Title: Human WaGa Merkel cell carcinoma cells with T antigen knockdown and EHMT2 inhibition (1 to 147 of 295)

WaGa is a Merkel cell carcinoma line that carries integrated Merkel cell polyomavirus and depends on the viral small T and truncated large T antigens; the truncated large T antigen inactivates the Rb checkpoint to drive proliferation. Doxycycline was given for 9 days either to control cells without T antigen knockdown or to cells carrying an inducible shRNA against the region shared by both T antigens (TA). Some cultures also received BRD4770 for the final 2 days; BRD4770 inhibits EHMT2 (G9a), the histone methyltransferase that deposits H3K9 methylation.

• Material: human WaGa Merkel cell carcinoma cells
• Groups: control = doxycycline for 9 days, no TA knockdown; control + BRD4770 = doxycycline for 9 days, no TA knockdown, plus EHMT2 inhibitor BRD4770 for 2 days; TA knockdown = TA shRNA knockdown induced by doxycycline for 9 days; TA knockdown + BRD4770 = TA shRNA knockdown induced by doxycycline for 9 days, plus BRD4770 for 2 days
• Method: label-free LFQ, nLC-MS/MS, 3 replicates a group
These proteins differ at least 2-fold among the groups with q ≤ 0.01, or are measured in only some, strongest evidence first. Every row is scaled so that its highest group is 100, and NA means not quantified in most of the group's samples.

DNA topoisomerase 2-alpha (TOP2A): control = 56, control + BRD4770 = 100, TA knockdown = 2, TA knockdown + BRD4770 = 3; Advillin (AVIL): control = 100, control + BRD4770 = 95, TA knockdown = 5, TA knockdown + BRD4770 = 2; Condensin complex subunit 1 (NCAPD2): control = 100, control + BRD4770 = 98, TA knockdown = 2, TA knockdown + BRD4770 = 3; E3 ubiquitin-protein ligase UHRF1 (UHRF1): control = 90, control + BRD4770 = 100, TA knockdown = 7, TA knockdown + BRD4770 = 7; Major vault protein (MVP): control = 7, control + BRD4770 = 3, TA knockdown = 100, TA knockdown + BRD4770 = 68; Ribonucleoside-diphosphate reductase subunit M2 (RRM2): control = 39, control + BRD4770 = 100, TA knockdown = 5, TA knockdown + BRD4770 = 8; Cyclin-dependent kinase 1 (CDK1): control = 100, control + BRD4770 = 89, TA knockdown = 6, TA knockdown + BRD4770 = 9; Importin subunit alpha-1 (KPNA2): control = 86, control + BRD4770 = 100, TA knockdown = 8, TA knockdown + BRD4770 = 12; Structural maintenance of chromosomes protein 4 (SMC4): control = 93, control + BRD4770 = 100, TA knockdown = 12, TA knockdown + BRD4770 = 9; Structural maintenance of chromosomes protein 2 (SMC2): control = 86, control + BRD4770 = 100, TA knockdown = 7, TA knockdown + BRD4770 = 9; Condensin-2 complex subunit G2 (NCAPG2): control = 100, control + BRD4770 = 93, TA knockdown = 8, TA knockdown + BRD4770 = 7; Serine hydroxymethyltransferase, cytosolic (SHMT1): control = 89, control + BRD4770 = 100, TA knockdown = 11, TA knockdown + BRD4770 = 13; FSD1-like protein (FSD1L): control = 9, control + BRD4770 = NA, TA knockdown = 100, TA knockdown + BRD4770 = 98.
Oxysterol-binding protein-related protein 5 (OSBPL5): control = 9, control + BRD4770 = 13, TA knockdown = 100, TA knockdown + BRD4770 = 82; HLA class I histocompatibility antigen, C alpha chain (HLA-C): control = 9, control + BRD4770 = NA, TA knockdown = 100, TA knockdown + BRD4770 = 65; Unconventional myosin-Vb (MYO5B): control = 18, control + BRD4770 = 15, TA knockdown = 100, TA knockdown + BRD4770 = 80; Proliferating cell nuclear antigen (PCNA): control = 99, control + BRD4770 = 100, TA knockdown = 26, TA knockdown + BRD4770 = 18; Ubiquitin-conjugating enzyme E2 S (UBE2S): control = 81, control + BRD4770 = 100, TA knockdown = 10, TA knockdown + BRD4770 = 11; Ribonucleoside-diphosphate reductase large subunit (RRM1): control = 99, control + BRD4770 = 100, TA knockdown = 22, TA knockdown + BRD4770 = 24; Deoxyuridine 5'-triphosphate nucleotidohydrolase, mitochondrial (DUT): control = 100, control + BRD4770 = 93, TA knockdown = 22, TA knockdown + BRD4770 = 18; DNA ligase 1 (LIG1): control = 92, control + BRD4770 = 100, TA knockdown = 15, TA knockdown + BRD4770 = 19; Ras-related protein Rab-23 (RAB23): control = 72, control + BRD4770 = 100, TA knockdown = 17, TA knockdown + BRD4770 = 21; Ferritin heavy chain (FTH1): control = 44, control + BRD4770 = 16, TA knockdown = 100, TA knockdown + BRD4770 = 62; Transferrin receptor protein 1 (TFRC): control = 36, control + BRD4770 = 90, TA knockdown = 23, TA knockdown + BRD4770 = 100; Condensin-2 complex subunit D3 (NCAPD3): control = 95, control + BRD4770 = 100, TA knockdown = 21, TA knockdown + BRD4770 = 18; WD repeat and HMG-box DNA-binding protein 1 (WDHD1): control = 90, control + BRD4770 = 100, TA knockdown = 27, TA knockdown + BRD4770 = 16.
Methanethiol oxidase (SELENBP1): control = 14, control + BRD4770 = 20, TA knockdown = 100, TA knockdown + BRD4770 = 91; Importin-7 (IPO7): control = 100, control + BRD4770 = 91, TA knockdown = 26, TA knockdown + BRD4770 = 26; DNA primase small subunit (PRIM1): control = 100, control + BRD4770 = 88, TA knockdown = 18, TA knockdown + BRD4770 = 18; Myoglobin (MB): control = 13, control + BRD4770 = 16, TA knockdown = 98, TA knockdown + BRD4770 = 100; Inositol 1,4,5-trisphosphate-gated calcium channel ITPR3 (ITPR3): control = 75, control + BRD4770 = 100, TA knockdown = 16, TA knockdown + BRD4770 = 17; NADH-cytochrome b5 reductase 1 (CYB5R1): control = 30, control + BRD4770 = 30, TA knockdown = 100, TA knockdown + BRD4770 = 92; Cyclin-dependent kinase 2 (CDK2): control = 63, control + BRD4770 = 100, TA knockdown = 27, TA knockdown + BRD4770 = 26; Heat shock protein beta-1 (HSPB1): control = 43, control + BRD4770 = 26, TA knockdown = 100, TA knockdown + BRD4770 = 75; Phosphoserine aminotransferase (PSAT1): control = 75, control + BRD4770 = 100, TA knockdown = 27, TA knockdown + BRD4770 = 31; Dihydropyrimidinase-related protein 2 (DPYSL2): control = 100, control + BRD4770 = 87, TA knockdown = 31, TA knockdown + BRD4770 = 29; Lymphoid-specific helicase (HELLS): control = 69, control + BRD4770 = 100, TA knockdown = 16, TA knockdown + BRD4770 = NA; Insulin-like growth factor-binding protein 5 (IGFBP5): control = 30, control + BRD4770 = 22, TA knockdown = 96, TA knockdown + BRD4770 = 100; Plasma membrane calcium-transporting ATPase 2 (ATP2B2): control = 17, control + BRD4770 = 25, TA knockdown = 100, TA knockdown + BRD4770 = 88.
D-3-phosphoglycerate dehydrogenase (PHGDH): control = 87, control + BRD4770 = 100, TA knockdown = 35, TA knockdown + BRD4770 = 36; DNA polymerase delta subunit 2 (POLD2): control = 100, control + BRD4770 = 52, TA knockdown = 28, TA knockdown + BRD4770 = 22; Tripeptidyl-peptidase 1 (TPP1): control = 41, control + BRD4770 = 30, TA knockdown = 100, TA knockdown + BRD4770 = 88; Long-chain-fatty-acid--CoA ligase 6 (ACSL6): control = 29, control + BRD4770 = 30, TA knockdown = 100, TA knockdown + BRD4770 = 86; Iron-responsive element-binding protein 2 (IREB2): control = 19, control + BRD4770 = 100, TA knockdown = 17, TA knockdown + BRD4770 = 36; Condensin complex subunit 3 (NCAPG): control = 100, control + BRD4770 = 85, TA knockdown = 23, TA knockdown + BRD4770 = 19; Protein FAM210B, mitochondrial (FAM210B): control = 41, control + BRD4770 = 25, TA knockdown = 100, TA knockdown + BRD4770 = 88; Acetyl-CoA acetyltransferase, cytosolic (ACAT2): control = 100, control + BRD4770 = 94, TA knockdown = 40, TA knockdown + BRD4770 = 33; 5'-nucleotidase domain-containing protein 1 (NT5DC1): control = 87, control + BRD4770 = 100, TA knockdown = 23, TA knockdown + BRD4770 = 30; PDZ and LIM domain protein 1 (PDLIM1): control = 100, control + BRD4770 = 81, TA knockdown = 32, TA knockdown + BRD4770 = 27; Plectin (PLEC): control = 36, control + BRD4770 = 41, TA knockdown = 89, TA knockdown + BRD4770 = 100; Hydroxymethylglutaryl-CoA synthase, cytoplasmic (HMGCS1): control = 100, control + BRD4770 = 81, TA knockdown = 36, TA knockdown + BRD4770 = 36; Protein S100-A16 (S100A16): control = 27, control + BRD4770 = 25, TA knockdown = 93, TA knockdown + BRD4770 = 100.
Galectin-3-binding protein (LGALS3BP): control = 36, control + BRD4770 = 32, TA knockdown = 100, TA knockdown + BRD4770 = 97; Succinate dehydrogenase cytochrome b560 subunit, mitochondrial (SDHC): control = 55, control + BRD4770 = 25, TA knockdown = 100, TA knockdown + BRD4770 = 74; DNA primase large subunit (PRIM2): control = 100, control + BRD4770 = 66, TA knockdown = 21, TA knockdown + BRD4770 = 16; Glutamine--fructose-6-phosphate aminotransferase [isomerizing] 1 (GFPT1): control = 100, control + BRD4770 = 100, TA knockdown = 37, TA knockdown + BRD4770 = 37; Fanconi anemia group I protein (FANCI): control = 59, control + BRD4770 = 100, TA knockdown = NA, TA knockdown + BRD4770 = 11; Multifunctional protein CAD (CAD): control = 95, control + BRD4770 = 100, TA knockdown = 37, TA knockdown + BRD4770 = 41; Tubulin beta chain (TUBB): control = 100, control + BRD4770 = 85, TA knockdown = 45, TA knockdown + BRD4770 = 36; Apolipoprotein E (APOE): control = 39, control + BRD4770 = 33, TA knockdown = 100, TA knockdown + BRD4770 = 76; Ferritin light chain (FTL): control = 46, control + BRD4770 = 23, TA knockdown = 100, TA knockdown + BRD4770 = 50; High mobility group protein HMG-I/HMG-Y (HMGA1): control = 31, control + BRD4770 = 14, TA knockdown = 100, TA knockdown + BRD4770 = 97; Reticulon-4 receptor-like 2 (RTN4RL2): control = 32, control + BRD4770 = 32, TA knockdown = 93, TA knockdown + BRD4770 = 100; Nesprin-2 (SYNE2): control = 100, control + BRD4770 = 99, TA knockdown = 45, TA knockdown + BRD4770 = 43; Stathmin (STMN1): control = 87, control + BRD4770 = 100, TA knockdown = 38, TA knockdown + BRD4770 = 37.
Telomere-associated protein RIF1 (RIF1): control = 90, control + BRD4770 = 100, TA knockdown = 38, TA knockdown + BRD4770 = 37; Chromogranin-A (CHGA): control = 42, control + BRD4770 = 33, TA knockdown = 100, TA knockdown + BRD4770 = 92; Protein-arginine deiminase type-2 (PADI2): control = 41, control + BRD4770 = 44, TA knockdown = 97, TA knockdown + BRD4770 = 100; Nucleosome assembly protein 1-like 1 (NAP1L1): control = 97, control + BRD4770 = 100, TA knockdown = 35, TA knockdown + BRD4770 = 43; Hexokinase-2 (HK2): control = 81, control + BRD4770 = 90, TA knockdown = 36, TA knockdown + BRD4770 = 100; Lysosomal acid lipase/cholesteryl ester hydrolase (LIPA): control = 37, control + BRD4770 = 29, TA knockdown = 100, TA knockdown + BRD4770 = 76; Syntaxin-binding protein 2 (STXBP2): control = 46, control + BRD4770 = 100, TA knockdown = 22, TA knockdown + BRD4770 = 29; Replication factor C subunit 4 (RFC4): control = 88, control + BRD4770 = 100, TA knockdown = 40, TA knockdown + BRD4770 = 40; Bifunctional methylenetetrahydrofolate dehydrogenase/cyclohydrolase, mitochondrial (MTHFD2): control = 100, control + BRD4770 = 79, TA knockdown = 45, TA knockdown + BRD4770 = 26; dCTP pyrophosphatase 1 (DCTPP1): control = 100, control + BRD4770 = 90, TA knockdown = 41, TA knockdown + BRD4770 = 34; DNA polymerase delta catalytic subunit (POLD1): control = 100, control + BRD4770 = 53, TA knockdown = 39, TA knockdown + BRD4770 = 26; DNA (cytosine-5)-methyltransferase 1 (DNMT1): control = 87, control + BRD4770 = 100, TA knockdown = 35, TA knockdown + BRD4770 = 35; Cystathionine beta-synthase (CBS): control = 94, control + BRD4770 = 100, TA knockdown = 45, TA knockdown + BRD4770 = 42.
Mitochondrial glutamate carrier 1 (SLC25A22): control = 47, control + BRD4770 = 40, TA knockdown = 100, TA knockdown + BRD4770 = 96; HLA class I histocompatibility antigen, B alpha chain (HLA-B): control = 18, control + BRD4770 = NA, TA knockdown = 100, TA knockdown + BRD4770 = 75; Tubulin-specific chaperone D (TBCD): control = 100, control + BRD4770 = 91, TA knockdown = 41, TA knockdown + BRD4770 = 41; KH domain-containing, RNA-binding, signal transduction-associated protein 2 (KHDRBS2): control = 34, control + BRD4770 = 31, TA knockdown = 84, TA knockdown + BRD4770 = 100; 14-3-3 protein sigma (SFN): control = 100, control + BRD4770 = 90, TA knockdown = 33, TA knockdown + BRD4770 = 34; Isochorismatase domain-containing protein 1 (ISOC1): control = 84, control + BRD4770 = 100, TA knockdown = 33, TA knockdown + BRD4770 = 39; Replication factor C subunit 5 (RFC5): control = 100, control + BRD4770 = 98, TA knockdown = 40, TA knockdown + BRD4770 = 38; Very long-chain specific acyl-CoA dehydrogenase, mitochondrial (ACADVL): control = 42, control + BRD4770 = 46, TA knockdown = 100, TA knockdown + BRD4770 = 91; C-1-tetrahydrofolate synthase, cytoplasmic (MTHFD1): control = 94, control + BRD4770 = 100, TA knockdown = 43, TA knockdown + BRD4770 = 48; NADH-ubiquinone oxidoreductase 75 kDa subunit, mitochondrial (NDUFS1): control = 85, control + BRD4770 = 43, TA knockdown = 100, TA knockdown + BRD4770 = 48; Ran-specific GTPase-activating protein (RANBP1): control = 100, control + BRD4770 = 87, TA knockdown = 32, TA knockdown + BRD4770 = 37; Kinesin-like protein KIF11 (KIF11): control = 47, control + BRD4770 = 100, TA knockdown = NA, TA knockdown + BRD4770 = 25; 5'-3' exonuclease PLD3 (PLD3): control = 37, control + BRD4770 = 35, TA knockdown = 100, TA knockdown + BRD4770 = 75.
Alpha-actinin-1 (ACTN1): control = 100, control + BRD4770 = 98, TA knockdown = 42, TA knockdown + BRD4770 = 40; Insulin-like growth factor-binding protein 2 (IGFBP2): control = 41, control + BRD4770 = 34, TA knockdown = 83, TA knockdown + BRD4770 = 100; Replication factor C subunit 2 (RFC2): control = 90, control + BRD4770 = 100, TA knockdown = 39, TA knockdown + BRD4770 = 37; Putative E3 ubiquitin-protein ligase UBR7 (UBR7): control = 100, control + BRD4770 = 95, TA knockdown = 44, TA knockdown + BRD4770 = 45; Protein timeless homolog (TIMELESS): control = 62, control + BRD4770 = 100, TA knockdown = NA, TA knockdown + BRD4770 = 26; SWI/SNF-related matrix-associated actin-dependent regulator of chromatin subfamily A containing DEAD/H box 1 (SMARCAD1): control = 100, control + BRD4770 = 97, TA knockdown = 47, TA knockdown + BRD4770 = 39; DNA damage-binding protein 2 (DDB2): control = 85, control + BRD4770 = 100, TA knockdown = 35, TA knockdown + BRD4770 = 33; Coronin-1C (CORO1C): control = 93, control + BRD4770 = 100, TA knockdown = 37, TA knockdown + BRD4770 = 42; Protein S100-A14 (S100A14): control = 41, control + BRD4770 = 34, TA knockdown = 100, TA knockdown + BRD4770 = 93; Adenylate kinase 4, mitochondrial (AK4): control = 35, control + BRD4770 = 34, TA knockdown = 90, TA knockdown + BRD4770 = 100; Gamma-aminobutyric acid receptor-associated protein-like 2 (GABARAPL2): control = 100, control + BRD4770 = 83, TA knockdown = 31, TA knockdown + BRD4770 = 33; Four and a half LIM domains protein 1 (FHL1): control = 21, control + BRD4770 = NA, TA knockdown = 77, TA knockdown + BRD4770 = 100; Filamin-A (FLNA): control = 99, control + BRD4770 = 100, TA knockdown = 40, TA knockdown + BRD4770 = 41.
Protein O-glucosyltransferase 3 (POGLUT3): control = 50, control + BRD4770 = 100, TA knockdown = 31, TA knockdown + BRD4770 = 20; Tight junction protein 2 (TJP2): control = 100, control + BRD4770 = 94, TA knockdown = 35, TA knockdown + BRD4770 = 39; Contactin-2 (CNTN2): control = 33, control + BRD4770 = 35, TA knockdown = 100, TA knockdown + BRD4770 = 94; RNA binding motif protein, X-linked-like-1 (RBMXL1): control = 23, control + BRD4770 = NA, TA knockdown = 100, TA knockdown + BRD4770 = NA; Squalene synthase (FDFT1): control = 95, control + BRD4770 = 100, TA knockdown = 37, TA knockdown + BRD4770 = 30; Cathepsin D (CTSD): control = 44, control + BRD4770 = 44, TA knockdown = 100, TA knockdown + BRD4770 = 90; Syntaxin-6 (STX6): control = 41, control + BRD4770 = 34, TA knockdown = 77, TA knockdown + BRD4770 = 100; Cell adhesion molecule 3 (CADM3): control = 30, control + BRD4770 = 38, TA knockdown = 100, TA knockdown + BRD4770 = 57; Spectrin beta chain, non-erythrocytic 2 (SPTBN2): control = 55, control + BRD4770 = 48, TA knockdown = 100, TA knockdown + BRD4770 = 97; Cysteine-rich protein 2 (CRIP2): control = 37, control + BRD4770 = 29, TA knockdown = 64, TA knockdown + BRD4770 = 100; Amidophosphoribosyltransferase (PPAT): control = 100, control + BRD4770 = 48, TA knockdown = 58, TA knockdown + BRD4770 = 26; Polynucleotide 5'-hydroxyl-kinase NOL9 (NOL9): control = 49, control + BRD4770 = 39, TA knockdown = 89, TA knockdown + BRD4770 = 100; GrpE protein homolog 2, mitochondrial (GRPEL2): control = 76, control + BRD4770 = 100, TA knockdown = 28, TA knockdown + BRD4770 = 33.
DNA replication licensing factor MCM4 (MCM4): control = 97, control + BRD4770 = 100, TA knockdown = 54, TA knockdown + BRD4770 = 46; Pre-B-cell leukemia transcription factor-interacting protein 1 (PBXIP1): control = 37, control + BRD4770 = 35, TA knockdown = 100, TA knockdown + BRD4770 = 61; Bifunctional phosphoribosylaminoimidazole carboxylase/phosphoribosylaminoimidazole succinocarboxamide synthetase (PAICS): control = 100, control + BRD4770 = 86, TA knockdown = 43, TA knockdown + BRD4770 = 52; DNA topoisomerase 3-alpha (TOP3A): control = 81, control + BRD4770 = 100, TA knockdown = 37, TA knockdown + BRD4770 = 54; DNA replication licensing factor MCM2 (MCM2): control = 99, control + BRD4770 = 100, TA knockdown = 54, TA knockdown + BRD4770 = 47; Histone H1.0 (H1-0): control = 40, control + BRD4770 = 28, TA knockdown = 72, TA knockdown + BRD4770 = 100; Epithelial splicing regulatory protein 1 (ESRP1): control = 87, control + BRD4770 = 100, TA knockdown = 40, TA knockdown + BRD4770 = 39; Diphosphomevalonate decarboxylase (MVD): control = 97, control + BRD4770 = 100, TA knockdown = 42, TA knockdown + BRD4770 = 51; Guanine nucleotide-binding protein G(I)/G(S)/G(O) subunit gamma-4 (GNG4): control = 100, control + BRD4770 = 95, TA knockdown = 40, TA knockdown + BRD4770 = 48; Septin-9 (SEPTIN9): control = 77, control + BRD4770 = 100, TA knockdown = 38, TA knockdown + BRD4770 = 48; Tachykinin-3 (TAC3): control = 47, control + BRD4770 = 45, TA knockdown = 100, TA knockdown + BRD4770 = 82; Cytochrome c oxidase subunit NDUFA4 (NDUFA4): control = 52, control + BRD4770 = 38, TA knockdown = 100, TA knockdown + BRD4770 = NA; Putative phospholipase B-like 2 (PLBD2): control = 45, control + BRD4770 = 38, TA knockdown = 99, TA knockdown + BRD4770 = 100.
Elongator complex protein 2 (ELP2): control = 100, control + BRD4770 = 57, TA knockdown = 71, TA knockdown + BRD4770 = 37; Sialidase-1 (NEU1): control = 34, control + BRD4770 = 31, TA knockdown = 100, TA knockdown + BRD4770 = 77; Retinoid-inducible serine carboxypeptidase (SCPEP1): control = 36, control + BRD4770 = 38, TA knockdown = 100, TA knockdown + BRD4770 = 80; Cytochrome c oxidase assembly factor 6 homolog (COA6): control = 31, control + BRD4770 = 29, TA knockdown = 100, TA knockdown + BRD4770 = 94; DNA replication licensing factor MCM7 (MCM7): control = 100, control + BRD4770 = 98, TA knockdown = 54, TA knockdown + BRD4770 = 47; 5'-nucleotidase domain-containing protein 3 (NT5DC3): control = 54, control + BRD4770 = 50, TA knockdown = 100, TA knockdown + BRD4770 = 87; Caspase-2 (CASP2): control = 76, control + BRD4770 = 100, TA knockdown = 34, TA knockdown + BRD4770 = 32; Lysosomal acid phosphatase (ACP2): control = 42, control + BRD4770 = 39, TA knockdown = 100, TA knockdown + BRD4770 = 100; 2-iminobutanoate/2-iminopropanoate deaminase (RIDA): control = 28, control + BRD4770 = NA, TA knockdown = 100, TA knockdown + BRD4770 = NA; Dysferlin (DYSF): control = NA, control + BRD4770 = 25, TA knockdown = 89, TA knockdown + BRD4770 = 100; Protein AHNAK2 (AHNAK2): control = 49, control + BRD4770 = 41, TA knockdown = 76, TA knockdown + BRD4770 = 100; Fatty acid synthase (FASN): control = 100, control + BRD4770 = 96, TA knockdown = 49, TA knockdown + BRD4770 = 47; Jupiter microtubule associated homolog 1 (JPT1): control = 100, control + BRD4770 = 92, TA knockdown = 27, TA knockdown + BRD4770 = 30.
Lysophospholipase D GDPD1 (GDPD1): control = 39, control + BRD4770 = 36, TA knockdown = 100, TA knockdown + BRD4770 = 86; Dedicator of cytokinesis protein 10 (DOCK10): control = 73, control + BRD4770 = 100, TA knockdown = 27, TA knockdown + BRD4770 = 40; Espin (ESPN): control = 38, control + BRD4770 = 26, TA knockdown = 53, TA knockdown + BRD4770 = 100; DNA polymerase epsilon subunit 3 (POLE3): control = 100, control + BRD4770 = 91, TA knockdown = 37, TA knockdown + BRD4770 = 32.

DNA replication and mitosis proteins, including TOP2A, CDK1, PCNA, RRM1, RRM2, primase, DNA ligase 1 and the condensin subunits, are high in cells that keep their T antigens and fall sharply after knockdown, consistent with loss of T antigen-driven cell cycling. Cells lacking T antigens instead show more HLA-C, ferritin chains, major vault protein and the lysosomal nuclease PLD3. In cells that kept their T antigens, most of these proteins changed little with BRD4770.